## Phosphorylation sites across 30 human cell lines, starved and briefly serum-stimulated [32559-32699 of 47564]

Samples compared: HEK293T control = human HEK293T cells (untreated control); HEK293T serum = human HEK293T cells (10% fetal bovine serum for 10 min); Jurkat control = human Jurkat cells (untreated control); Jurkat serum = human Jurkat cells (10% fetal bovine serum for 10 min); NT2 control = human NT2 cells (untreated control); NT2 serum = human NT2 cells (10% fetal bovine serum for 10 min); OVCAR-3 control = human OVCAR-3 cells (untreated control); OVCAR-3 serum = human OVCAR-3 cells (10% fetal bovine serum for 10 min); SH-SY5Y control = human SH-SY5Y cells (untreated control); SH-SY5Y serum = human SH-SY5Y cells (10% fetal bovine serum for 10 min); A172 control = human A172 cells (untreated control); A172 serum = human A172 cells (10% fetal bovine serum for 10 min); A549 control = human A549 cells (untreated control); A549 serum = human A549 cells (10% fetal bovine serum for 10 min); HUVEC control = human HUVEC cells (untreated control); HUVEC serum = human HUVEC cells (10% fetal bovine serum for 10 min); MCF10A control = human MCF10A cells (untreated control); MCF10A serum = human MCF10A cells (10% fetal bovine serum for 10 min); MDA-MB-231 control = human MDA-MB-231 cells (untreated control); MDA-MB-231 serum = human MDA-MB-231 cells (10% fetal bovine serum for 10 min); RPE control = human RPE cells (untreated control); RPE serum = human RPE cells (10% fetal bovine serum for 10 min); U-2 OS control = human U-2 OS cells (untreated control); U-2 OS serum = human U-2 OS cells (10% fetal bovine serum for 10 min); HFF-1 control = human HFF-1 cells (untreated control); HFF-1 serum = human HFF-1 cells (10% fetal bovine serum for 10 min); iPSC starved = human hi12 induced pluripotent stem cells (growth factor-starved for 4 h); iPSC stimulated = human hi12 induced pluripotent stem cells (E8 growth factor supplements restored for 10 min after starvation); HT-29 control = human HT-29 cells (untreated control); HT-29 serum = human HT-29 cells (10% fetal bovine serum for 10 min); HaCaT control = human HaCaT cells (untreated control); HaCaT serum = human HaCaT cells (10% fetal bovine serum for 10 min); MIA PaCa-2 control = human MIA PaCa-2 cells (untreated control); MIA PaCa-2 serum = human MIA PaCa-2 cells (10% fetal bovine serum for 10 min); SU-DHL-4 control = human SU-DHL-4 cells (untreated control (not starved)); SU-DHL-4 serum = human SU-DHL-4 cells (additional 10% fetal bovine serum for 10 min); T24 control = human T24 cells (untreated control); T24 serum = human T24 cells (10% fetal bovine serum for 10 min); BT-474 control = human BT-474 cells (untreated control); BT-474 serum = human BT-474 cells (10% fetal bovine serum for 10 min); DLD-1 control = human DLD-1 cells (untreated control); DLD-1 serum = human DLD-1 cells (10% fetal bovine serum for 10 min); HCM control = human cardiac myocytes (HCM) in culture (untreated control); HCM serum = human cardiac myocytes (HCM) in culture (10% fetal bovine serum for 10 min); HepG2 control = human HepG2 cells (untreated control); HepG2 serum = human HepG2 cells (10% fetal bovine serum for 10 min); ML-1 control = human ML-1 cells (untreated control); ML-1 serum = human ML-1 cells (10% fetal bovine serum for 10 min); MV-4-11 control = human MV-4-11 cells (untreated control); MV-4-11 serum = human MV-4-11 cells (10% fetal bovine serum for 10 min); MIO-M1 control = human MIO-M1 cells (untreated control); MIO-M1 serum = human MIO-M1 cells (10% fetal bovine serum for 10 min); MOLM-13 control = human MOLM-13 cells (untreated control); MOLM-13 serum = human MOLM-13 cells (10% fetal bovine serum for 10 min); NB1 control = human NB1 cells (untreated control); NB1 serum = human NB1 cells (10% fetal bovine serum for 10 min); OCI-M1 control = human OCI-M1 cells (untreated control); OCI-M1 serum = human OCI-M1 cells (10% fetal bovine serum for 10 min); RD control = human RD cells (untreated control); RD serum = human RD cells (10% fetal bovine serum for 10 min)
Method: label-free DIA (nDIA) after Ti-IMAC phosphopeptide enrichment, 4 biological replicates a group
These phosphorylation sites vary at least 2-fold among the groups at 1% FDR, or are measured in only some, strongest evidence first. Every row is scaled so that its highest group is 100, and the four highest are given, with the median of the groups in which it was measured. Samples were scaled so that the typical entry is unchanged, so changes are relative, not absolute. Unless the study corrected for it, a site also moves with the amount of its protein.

| Gene | Residue | Protein id | Description | Levels |
| --- | --- | --- | --- | --- |
| PER2 | S77 | O15055 | Period circadian protein homolog 2 | MV-4-11 serum (100), MV-4-11 control (95), MOLM-13 control (88), U-2 OS control (85), median of 14 (55) |
| DDX39A | T343 | O00148 | ATP-dependent RNA helicase DDX39A | MOLM-13 serum (100), SU-DHL-4 control (75), MOLM-13 control (42), OVCAR-3 control (41), median of 26 (16) |
| ABCF3 | S161 | Q9NUQ8 | ATP-binding cassette sub-family F member 3 | OVCAR-3 control (100), MV-4-11 serum (59), MOLM-13 control (51), MV-4-11 control (48), median of 10 (34) |
| AHNAK2 | S2023 | Q8IVF2 | Protein AHNAK2 | MCF10A serum (100), MCF10A control (27), HaCaT serum (23), RPE serum (10), median of 8 (8) |
| HIVEP1 | S1000 | P15822 | Zinc finger protein 40 | DLD-1 serum (100), BT-474 serum (97), A549 serum (47), MIA PaCa-2 control (26), median of 14 (10) |
| ARPP19 | T94 | P56211 | cAMP-regulated phosphoprotein 19 | MV-4-11 serum (100), BT-474 serum (65), BT-474 control (45), MV-4-11 control (41), median of 12 (16) |
| AKAP10 | S187 | O43572 | A-kinase anchor protein 10, mitochondrial | HCM serum (100), HFF-1 serum (79), HCM control (75), RPE serum (73), median of 60 (31) |
| COBLL1 | S164 | Q53SF7 | Cordon-bleu protein-like 1 | HT-29 control (100), HT-29 serum (85), HaCaT control (18), MCF10A control (12), median of 6 (12) |
| DDN | S77 | O94850 | Dendrin | OCI-M1 control (100), OCI-M1 serum (69), NB1 control (17), MOLM-13 control (13), median of 12 (8) |
| NEDD1 | S325 | Q8NHV4 | Protein NEDD1 | ML-1 serum (100), ML-1 control (94), BT-474 control (90), RPE serum (69), median of 24 (26) |
| RBM39 | T354 | Q14498 | RNA-binding protein 39 | HaCaT serum (100), HCM serum (22), T24 control (21), SH-SY5Y serum (13), median of 14 (5) |
| NUP133 | T74 | Q8WUM0 | Nuclear pore complex protein Nup133 | A172 serum (100), A172 control (46), HUVEC control (4), HUVEC serum (1) |
| PLEKHH1 | T311 | Q9ULM0 | Pleckstrin homology domain-containing family H member 1 | iPSC stimulated (100), iPSC starved (92), U-2 OS control (15), OVCAR-3 control (12), median of 6 (12) |
| PATJ | S1592 | Q8NI35 | InaD-like protein | MCF10A control (100), BT-474 serum (87), BT-474 control (63), MCF10A serum (48), median of 6 (48) |
| EXOC5 | T122 | O00471 | Exocyst complex component 5 | OCI-M1 control (100), OCI-M1 serum (95), RD control (44), DLD-1 control (34), median of 38 (19) |
| ATG4D | S184 | Q86TL0 | Cysteine protease ATG4D | A172 serum (100), A172 control (97), OCI-M1 control (86), OCI-M1 serum (63), median of 10 (24) |
| DGCR8 | S373 | Q8WYQ5 | Microprocessor complex subunit DGCR8 | SU-DHL-4 serum (100), Jurkat control (74), T24 serum (62), SU-DHL-4 control (56), median of 52 (18) |
| PMS2CL | T183 | Q68D20 | Protein PMS2CL | Jurkat control (100), SU-DHL-4 serum (85), Jurkat serum (57), OVCAR-3 control (31), median of 6 (31) |
| SASH3 | S349 | O75995 | SAM and SH3 domain-containing protein 3 | SU-DHL-4 serum (100), SU-DHL-4 control (38), MV-4-11 serum (21), MV-4-11 control (11), median of 6 (11) |
| DSN1 | S123 | Q9H410 | Kinetochore-associated protein DSN1 homolog | T24 control (100), T24 serum (83), iPSC stimulated (55), NT2 control (41), median of 12 (31) |
| LMNA | S601 | P02545 | Prelamin-A/C | HUVEC serum (100), T24 serum (63), T24 control (63), HepG2 control (58), median of 8 (55) |
| AFF4 | S679 | Q9UHB7 | AF4/FMR2 family member 4 | NT2 serum (100), MIA PaCa-2 control (55), MIA PaCa-2 serum (47), BT-474 control (43), median of 38 (17) |
| ZDHHC8 | S629 | Q9ULC8 | Palmitoyltransferase ZDHHC8 | MIO-M1 control (100), ML-1 control (99), ML-1 serum (86), MIA PaCa-2 control (58), median of 16 (29) |
| FLNC | Y2373 | Q14315 | Filamin-C | U-2 OS serum (100), NT2 serum (51), U-2 OS control (45), iPSC starved (29), median of 10 (17) |
| NIFK | S230 | Q9BYG3 | MKI67 FHA domain-interacting nucleolar phosphoprotein | OCI-M1 control (100), MOLM-13 control (93), OCI-M1 serum (77), MOLM-13 serum (50), median of 12 (25) |
| TP53BP1 | S96 | Q12888 | TP53-binding protein 1 | MIO-M1 serum (100), MIO-M1 control (<1) |
| PARP1 | T335 | P09874 | Poly [ADP-ribose] polymerase 1 | HaCaT serum (100), HCM serum (95), MIO-M1 control (72), T24 control (71), median of 26 (52) |
| ZNF407 | S993 | Q9C0G0 | Zinc finger protein 407 | SU-DHL-4 serum (100), MIA PaCa-2 serum (74), SH-SY5Y control (63), SH-SY5Y serum (57), median of 10 (31) |
| NHSL3 | S1030 | Q9P206 | NHS-like protein 3 | OVCAR-3 control (100), HaCaT control (94), MCF10A control (88), HaCaT serum (86), median of 16 (31) |
| SCO2 | S194 | O43819 | Protein SCO2 homolog, mitochondrial | OCI-M1 serum (100), OCI-M1 control (<1) |
| ELOA | S384 | Q14241 | Elongin-A | SH-SY5Y serum (100), SH-SY5Y control (89), OCI-M1 control (38), OCI-M1 serum (3) |
| MAP4K3 | T458 | Q8IVH8 | Mitogen-activated protein kinase kinase kinase kinase 3 | HCM serum (100), RD serum (44), RD control (42), BT-474 serum (40), median of 40 (17) |
| BCKDK | S360 | O14874 | Branched-chain alpha-ketoacid dehydrogenase kinase | HepG2 serum (100), A172 serum (84), BT-474 serum (82), BT-474 control (80), median of 20 (44) |
| PMVK | S113 | Q15126 | Phosphomevalonate kinase | MOLM-13 control (100), MCF10A control (91), MOLM-13 serum (72), OCI-M1 control (41), median of 10 (27) |
| RPL18 | T79 | Q07020 | Large ribosomal subunit protein eL18 | Jurkat control (100), MOLM-13 serum (78), MV-4-11 control (74), MV-4-11 serum (72), median of 8 (55) |
| C1QBP | T214 | Q07021 | Complement component 1 Q subcomponent-binding protein, mitochondrial | NT2 serum (100), NT2 control (1) |
| DDX24 | S295 | Q9GZR7 | ATP-dependent RNA helicase DDX24 | OCI-M1 serum (100), MOLM-13 serum (85), OCI-M1 control (49), OVCAR-3 serum (37), median of 12 (24) |
| TNS2 | S102 | Q63HR2 | Tensin-2 | HFF-1 serum (100), HFF-1 control (85), ML-1 serum (51), MIO-M1 serum (51), median of 10 (47) |
| C2CD2 | S662 | Q9Y426 | C2 domain-containing protein 2 | ML-1 control (100), HepG2 serum (96), HepG2 control (93), NT2 serum (83), median of 10 (38) |
| DCAF6 | S592 | Q58WW2 | DDB1- and CUL4-associated factor 6 | MV-4-11 serum (100), MV-4-11 control (88), OCI-M1 control (50), U-2 OS serum (50), median of 12 (23) |
| EOMES | S116 | O95936 | Eomesodermin homolog | DLD-1 control (100), DLD-1 serum (61), SH-SY5Y serum (10), Jurkat serum (7), median of 6 (7) |
| TRAP1 | T174 | Q12931 | Heat shock protein 75 kDa, mitochondrial | MIA PaCa-2 control (100), MIA PaCa-2 serum (76), MV-4-11 serum (60), MV-4-11 control (57), median of 14 (26) |
| TOR1AIP1 | S405 | Q5JTV8 | Torsin-1A-interacting protein 1 | ML-1 control (100), ML-1 serum (81), OCI-M1 control (23), RD control (15), median of 6 (15) |
| ATF7 | S304 | P17544 | Cyclic AMP-dependent transcription factor ATF-7 | U-2 OS serum (100), HepG2 serum (94), MIO-M1 control (77), MV-4-11 control (65), median of 26 (38) |
| VIM | S10 | P08670 | Vimentin | HCM control (100), MIA PaCa-2 serum (100), MIA PaCa-2 control (71), HCM serum (57), median of 14 (17) |
| BMP2K | S979 | Q9NSY1 | BMP-2-inducible protein kinase | HCM control (100), HCM serum (69), ML-1 serum (2), ML-1 control (<1) |
| LSM14A | S216 | Q8ND56 | Protein LSM14 homolog A | SU-DHL-4 control (100), HFF-1 control (94), SU-DHL-4 serum (89), HT-29 serum (88), median of 60 (55) |
| PDE3B | S65 | Q13370 | cGMP-inhibited 3',5'-cyclic phosphodiesterase 3B | MV-4-11 control (100), MV-4-11 serum (92), NB1 control (88), HepG2 serum (53), median of 12 (28) |
| ZNF397 | S203 | Q8NF99 | Zinc finger protein 397 | MV-4-11 serum (100), SH-SY5Y serum (76), SH-SY5Y control (68), HFF-1 serum (45), median of 30 (10) |
| PLCH1 | S1551 | Q4KWH8 | 1-phosphatidylinositol 4,5-bisphosphate phosphodiesterase eta-1 | HEK293T serum (100), NT2 control (72), NT2 serum (67), HEK293T control (50), median of 8 (50) |
| LDLR | Y828 | P01130 | Low-density lipoprotein receptor | HCM serum (100), HCM control (83), HepG2 serum (16), HepG2 control (9), median of 8 (9) |
| SPART | S102 | Q8N0X7 | Spartin | iPSC stimulated (100), iPSC starved (98), HUVEC control (93), HUVEC serum (2) |
| KCNN2 | S20 | Q9H2S1 | Small conductance calcium-activated potassium channel protein 2 | iPSC starved (100), iPSC stimulated (66), HFF-1 control (56), HFF-1 serum (14), median of 8 (11) |
| CEP131 | S798 | Q9UPN4 | Centrosomal protein of 131 kDa | T24 serum (100), ML-1 serum (57), HepG2 serum (47), ML-1 control (23), median of 10 (13) |
| PKP1 | S69 | Q13835 | Plakophilin-1 | HaCaT serum (100), HaCaT control (68), BT-474 serum (2), BT-474 control (<1) |
| PSD | S126 | A5PKW4 | PH and SEC7 domain-containing protein 1 | NB1 serum (100), NB1 control (87), SH-SY5Y control (3), SH-SY5Y serum (3) |
| ARAP3 | Y160 | Q8WWN8 | Arf-GAP with Rho-GAP domain, ANK repeat and PH domain-containing protein 3 | HUVEC serum (100), HUVEC control (94), NT2 serum (34), iPSC stimulated (29), median of 6 (29) |
| MAST4 | S1830 | O15021 | Microtubule-associated serine/threonine-protein kinase 4 | MCF10A serum (100), MCF10A control (24), HCM serum (8), HCM control (<1) |
| AKAP9 | S2885 | Q99996 | A-kinase anchor protein 9 | OCI-M1 serum (100), HUVEC control (79), OCI-M1 control (65), BT-474 control (48), median of 16 (23) |
| MICAL2 | Y653 | O94851 | [F-actin]-monooxygenase MICAL2 | MV-4-11 control (100), MV-4-11 serum (72), MOLM-13 control (6), MOLM-13 serum (4) |
| SCEL | S429 | O95171 | Sciellin | HaCaT control (100), HaCaT serum (65), MCF10A control (26), OVCAR-3 control (22), median of 6 (22) |
| BCAS3 | S816 | Q9H6U6 | BCAS3 microtubule associated cell migration factor | HFF-1 serum (100), HFF-1 control (69), OVCAR-3 serum (55), HEK293T control (45), median of 16 (26) |
| DHX32 | S374 | Q7L7V1 | Putative pre-mRNA-splicing factor ATP-dependent RNA helicase DHX32 | MOLM-13 control (100), MOLM-13 serum (99), MCF10A control (67), MDA-MB-231 serum (63), median of 14 (29) |
| LCK | Y192 | P06239 | Tyrosine-protein kinase Lck | SU-DHL-4 control (100), SU-DHL-4 serum (89), Jurkat control (88), Jurkat serum (87), median of 8 (27) |
| SPICE1 | T45 | Q8N0Z3 | Spindle and centriole-associated protein 1 | MOLM-13 serum (100), OCI-M1 serum (97), NB1 serum (93), NB1 control (84), median of 16 (43) |
| RPL9 | T9 | P32969 | Large ribosomal subunit protein uL6 | HepG2 control (100), RD control (63), ML-1 control (30), Jurkat serum (28), median of 18 (9) |
| CNN3 | Y261 | Q15417 | Calponin-3 | RD control (100), A172 control (99), RD serum (76), OVCAR-3 control (64), median of 8 (58) |
| SEMA6D | Y1011 | Q8NFY4 | Semaphorin-6D | NB1 control (100), NB1 serum (95), HaCaT control (10), HaCaT serum (9), median of 6 (9) |
| TRA2B | T203 | P62995 | Transformer-2 protein homolog beta | HaCaT serum (100), HaCaT control (92), NT2 control (90), SH-SY5Y control (68), median of 10 (25) |
| FES | Y713 | P07332 | Tyrosine-protein kinase Fes/Fps | MV-4-11 control (100), MV-4-11 serum (90), MOLM-13 control (68), MOLM-13 serum (55), median of 8 (19) |
| PAGE1 | S105 | O75459 | P antigen family member 1 | U-2 OS serum (100), U-2 OS control (84), OVCAR-3 serum (4), OVCAR-3 control (3) |
| KIF20B | S1758 | Q96Q89 | Kinesin-like protein KIF20B | NT2 control (100), NT2 serum (1) |
| PPP4R2 | T173 | Q9NY27 | Serine/threonine-protein phosphatase 4 regulatory subunit 2 | SH-SY5Y control (100), iPSC starved (94), NB1 control (91), MDA-MB-231 control (91), median of 58 (49) |
| WASF1 | S336 | Q92558 | Actin-binding protein WASF1 | NB1 serum (100), OVCAR-3 control (27), NB1 control (4), OVCAR-3 serum (<1) |
| AAK1 | S20 | Q2M2I8 | AP2-associated protein kinase 1 | OVCAR-3 serum (100), OVCAR-3 control (<1) |
| LATS1 | S244 | O95835 | Serine/threonine-protein kinase LATS1 | OVCAR-3 control (100), OVCAR-3 serum (1) |
| ZFHX4 | S2374 | Q86UP3 | Zinc finger homeobox protein 4 | T24 control (100), T24 serum (84), SH-SY5Y control (20), OVCAR-3 control (19), median of 6 (19) |
| GSE1 | S876 | Q14687 | Genetic suppressor element 1 | OCI-M1 control (100), OCI-M1 serum (40), MOLM-13 control (26), SH-SY5Y control (23), median of 8 (23) |
| LIFR | Y369 | P42702 | Leukemia inhibitory factor receptor | NB1 control (100), RD control (72), HepG2 control (41), NB1 serum (24), median of 8 (22) |
| UBR4 | S895 | Q5T4S7 | E3 ubiquitin-protein ligase UBR4 | SU-DHL-4 serum (100), OCI-M1 serum (97), OCI-M1 control (96), SU-DHL-4 control (91), median of 8 (9) |
| MORF4L2 | S92 | Q15014 | Mortality factor 4-like protein 2 | OVCAR-3 serum (100), HT-29 serum (41), OVCAR-3 control (26), HT-29 control (<1) |
| ZNF813 | S228 | Q6ZN06 | Zinc finger protein 813 | OCI-M1 serum (100), OCI-M1 control (94), SU-DHL-4 control (33), SU-DHL-4 serum (21), median of 6 (21) |
| PGD | S318 | P52209 | 6-phosphogluconate dehydrogenase, decarboxylating | A549 serum (100), A549 control (98), HepG2 serum (18), HepG2 control (15), median of 16 (10) |
| NKTR | S471 | P30414 | NK-tumor recognition protein | SH-SY5Y control (100), SH-SY5Y serum (88), DLD-1 control (71), MV-4-11 control (61), median of 14 (41) |
| PKD2 | S832 | Q13563 | Polycystin-2 | HCM serum (100), HCM control (99), T24 control (17), T24 serum (8) |
| MADD | S1183 | Q8WXG6 | MAP kinase-activating death domain protein | NB1 control (100), HT-29 control (46), HaCaT control (42), BT-474 serum (37), median of 14 (20) |
| ATXN2L | T683 | Q8WWM7 | Ataxin-2-like protein | NT2 serum (100), HT-29 serum (97), HEK293T control (68), HT-29 control (2), median of 6 (2) |
| FNBP1L | S489 | Q5T0N5 | Formin-binding protein 1-like | A172 serum (100), SH-SY5Y serum (71), SH-SY5Y control (67), A172 control (61), median of 8 (36) |
| PTPRR | S324 | Q15256 | Receptor-type tyrosine-protein phosphatase R | NB1 control (100), NB1 serum (81), SH-SY5Y control (11), SH-SY5Y serum (8) |
| RGPD4 | S1479 | Q7Z3J3 | RanBP2-like and GRIP domain-containing protein 4 | NT2 control (100), HT-29 control (88), NT2 serum (88), HT-29 serum (82), median of 60 (52) |
| MINDY4 | S219 | Q4G0A6 | Probable ubiquitin carboxyl-terminal hydrolase MINDY-4 | RD serum (100), RD control (79), A172 serum (35), BT-474 serum (20), median of 10 (17) |
| AJUBA | S69 | Q96IF1 | LIM domain-containing protein ajuba | MDA-MB-231 serum (100), MDA-MB-231 control (76), HaCaT control (69), HaCaT serum (48), median of 10 (15) |
| GARNL3 | S426 | Q5VVW2 | GTPase-activating Rap/Ran-GAP domain-like protein 3 | NB1 serum (100), BT-474 control (66), NB1 control (29), BT-474 serum (28), median of 8 (10) |
| MAP4K1 | S413 | Q92918 | Mitogen-activated protein kinase kinase kinase kinase 1 | SU-DHL-4 serum (100), SU-DHL-4 control (57), MOLM-13 control (2), MOLM-13 serum (2) |
| CCDC102A | S19 | Q96A19 | Coiled-coil domain-containing protein 102A | HUVEC control (100), HUVEC serum (60), HCM control (23), T24 control (11), median of 8 (8) |
| ARHGAP44 | S640 | Q17R89 | Rho GTPase-activating protein 44 | MV-4-11 control (100), MV-4-11 serum (75), NT2 control (60), HEK293T control (54), median of 20 (13) |
| FRMD4B | S915 | Q9Y2L6 | FERM domain-containing protein 4B | HT-29 serum (100), NB1 serum (41), OVCAR-3 serum (34), HT-29 control (33), median of 14 (12) |
| DOCK7 | S1425 | Q96N67 | Dedicator of cytokinesis protein 7 | SH-SY5Y serum (100), MDA-MB-231 control (96), MDA-MB-231 serum (85), SH-SY5Y control (66), median of 14 (17) |
| GRB7 | S393 | Q14451 | Growth factor receptor-bound protein 7 | BT-474 control (100), BT-474 serum (93), HaCaT control (4), HaCaT serum (3) |
| ARFGEF3 | S2100 | Q5TH69 | Brefeldin A-inhibited guanine nucleotide-exchange protein 3 | BT-474 control (100), BT-474 serum (75), RD control (69), HT-29 serum (49), median of 8 (35) |
| TNKS1BP1 | S1637 | Q9C0C2 | 182 kDa tankyrase-1-binding protein | MIO-M1 serum (100), HCM control (43), HCM serum (41), OVCAR-3 control (40), median of 20 (13) |
| JMJD1C | S701 | Q15652 | Probable JmjC domain-containing histone demethylation protein 2C | NT2 control (100), iPSC stimulated (53), iPSC starved (40), NT2 serum (32), median of 12 (15) |
| ZNF148 | S311 | Q9UQR1 | Zinc finger protein 148 | A549 control (100), T24 control (81), HepG2 control (73), Jurkat serum (68), median of 16 (26) |
| TSC1 | S539 | Q92574 | Hamartin | HFF-1 control (100), HCM serum (95), HFF-1 serum (77), HCM control (60), median of 56 (20) |
| SPTBN4 | S2165 | Q9H254 | Spectrin beta chain, non-erythrocytic 4 | NB1 serum (100), NB1 control (20), MIA PaCa-2 control (4), MIA PaCa-2 serum (1) |
| RPL4 | T42 | P36578 | Large ribosomal subunit protein uL4 | MOLM-13 serum (100), MOLM-13 control (87), MV-4-11 serum (12), Jurkat control (6), median of 6 (6) |
| SPEG | S2393 | Q15772 | Striated muscle preferentially expressed protein kinase | MIO-M1 control (100), A172 control (90), RD serum (82), RD control (74), median of 24 (16) |
| FUS | S277 | P35637 | RNA-binding protein FUS | OCI-M1 control (100), OCI-M1 serum (100), iPSC stimulated (14), MV-4-11 serum (14), median of 6 (14) |
| MAP2 | S338 | P11137 | Microtubule-associated protein 2 | NB1 control (100), NB1 serum (62), RD serum (44), RD control (34), median of 6 (34) |
| NDRG3 | S320 | Q9UGV2 | Protein NDRG3 | RD serum (100), RD control (32), MIO-M1 control (28), HT-29 control (24), median of 8 (18) |
| TOPBP1 | T779 | Q92547 | DNA topoisomerase 2-binding protein 1 | OVCAR-3 control (100), DLD-1 serum (95), HEK293T serum (94), HEK293T control (90), median of 14 (77) |
| SPDEF | S5 | O95238 | SAM pointed domain-containing Ets transcription factor | BT-474 control (100), BT-474 serum (89), HT-29 control (8), HT-29 serum (8) |
| DDHD1 | S792 | Q8NEL9 | Phospholipase DDHD1 | U-2 OS serum (100), OVCAR-3 serum (67), HEK293T serum (44), iPSC starved (28), median of 18 (12) |
| PSMG1 | S186 | O95456 | Proteasome assembly chaperone 1 | OCI-M1 control (100), Jurkat control (72), OCI-M1 serum (68), DLD-1 serum (67), median of 18 (21) |
| DAB2 | S471 | P98082 | Disabled homolog 2 | HUVEC serum (100), HUVEC control (94), RPE control (49), RPE serum (35), median of 10 (10) |
| LSR | S381 | Q86X29 | Lipolysis-stimulated lipoprotein receptor | OVCAR-3 control (100), OVCAR-3 serum (91), NT2 control (38), HT-29 control (19), median of 6 (19) |
| CLASP1 | T701 | Q7Z460 | CLIP-associating protein 1 | RD control (100), RD serum (80), SH-SY5Y control (67), SH-SY5Y serum (60), median of 14 (14) |
| PDZRN3 | T819 | Q9UPQ7 | E3 ubiquitin-protein ligase PDZRN3 | HCM serum (100), HFF-1 serum (83), NB1 serum (60), NB1 control (53), median of 10 (31) |
| MKI67 | S2542 | P46013 | Proliferation marker protein Ki-67 | T24 control (100), DLD-1 control (92), DLD-1 serum (75), OVCAR-3 control (69), median of 28 (21) |
| PIKFYVE | S558 | Q9Y2I7 | 1-phosphatidylinositol 3-phosphate 5-kinase | RD serum (100), RD control (80), iPSC stimulated (33), iPSC starved (14), median of 6 (14) |
| FRY | S2411 | Q5TBA9 | Protein furry homolog | HT-29 serum (100), HepG2 control (88), HFF-1 control (72), HepG2 serum (61), median of 14 (34) |
| TC2N | S211 | Q8N9U0 | Tandem C2 domains nuclear protein | BT-474 serum (100), BT-474 control (78), HT-29 serum (57), HT-29 control (44), median of 6 (44) |
| MED30 | T3 | Q96HR3 | Mediator of RNA polymerase II transcription subunit 30 | iPSC stimulated (100), NT2 serum (59), Jurkat control (51), Jurkat serum (21), median of 6 (21) |
| ZBTB46 | Y238 | Q86UZ6 | Zinc finger and BTB domain-containing protein 46 | A172 serum (100), NB1 control (64), A172 control (56), iPSC starved (36), median of 12 (25) |
| FBXO5 | S102 | Q9UKT4 | F-box only protein 5 | MV-4-11 serum (100), MV-4-11 control (66), MOLM-13 control (56), MOLM-13 serum (41), median of 18 (14) |
| IRS1 | T311 | P35568 | Insulin receptor substrate 1 | MIO-M1 serum (100), MDA-MB-231 serum (67), U-2 OS serum (52), T24 control (31), median of 10 (21) |
| GAB3 | S273 | Q8WWW8 | GRB2-associated-binding protein 3 | OCI-M1 serum (100), OCI-M1 control (66), MV-4-11 serum (62), MV-4-11 control (44), median of 8 (22) |
| VCAN | S1351 | P13611 | Versican core protein | RPE serum (100), RPE control (94), iPSC stimulated (21), iPSC starved (6), median of 6 (6) |
| SRRM2 | T1472 | Q9UQ35 | Serine/arginine repetitive matrix protein 2 | MIA PaCa-2 serum (100), MIA PaCa-2 control (96), SU-DHL-4 control (95), NT2 control (89), median of 60 (58) |
| SULT2B1 | S348 | O00204 | Sulfotransferase 2B1 | HT-29 serum (100), HT-29 control (100), BT-474 control (69), BT-474 serum (69), median of 6 (69) |
| SENP5 | S439 | Q96HI0 | Sentrin-specific protease 5 | SU-DHL-4 serum (100), Jurkat serum (95), U-2 OS serum (79), U-2 OS control (50), median of 12 (28) |
| FANCE | S154 | Q9HB96 | Fanconi anemia group E protein | Jurkat serum (100), Jurkat control (68), iPSC starved (36), iPSC stimulated (35), median of 12 (21) |
| PEX12 | Y290 | O00623 | Peroxisome assembly protein 12 | OCI-M1 control (100), MCF10A control (58), DLD-1 control (53), NB1 control (49), median of 32 (26) |
| DENND4C | S1556 | Q5VZ89 | DENN domain-containing protein 4C | A549 serum (100), A549 control (92), HCM serum (77), MIA PaCa-2 serum (47), median of 22 (28) |
| FARP1 | S340 | Q9Y4F1 | FERM, ARHGEF and pleckstrin domain-containing protein 1 | OVCAR-3 control (100), OVCAR-3 serum (91), T24 serum (56), ML-1 control (21), median of 8 (17) |
| DLX3 | S212 | O60479 | Homeobox protein DLX-3 | BT-474 serum (100), BT-474 control (83), HaCaT serum (29), HaCaT control (25), median of 6 (25) |
| LYN | S269 | P07948 | Tyrosine-protein kinase Lyn | SU-DHL-4 serum (100), SU-DHL-4 control (99), MOLM-13 serum (34), MOLM-13 control (21), median of 6 (21) |
| FOXM1 | S613 | Q08050 | Forkhead box protein M1 | DLD-1 control (100), DLD-1 serum (<1) |
| CBARP | S304 | Q8N350 | Voltage-dependent calcium channel beta subunit-associated regulatory protein | SH-SY5Y control (100), SH-SY5Y serum (98), NB1 control (22), NT2 control (21), median of 12 (11) |
| DENND1A | S988 | Q8TEH3 | DENN domain-containing protein 1A | MDA-MB-231 control (100), HFF-1 serum (82), A172 serum (71), BT-474 serum (65), median of 32 (24) |
| EIF4G2 | T42 | P78344 | Eukaryotic translation initiation factor 4 gamma 2 | OVCAR-3 control (100), OVCAR-3 serum (95), iPSC stimulated (32), U-2 OS serum (25), median of 18 (14) |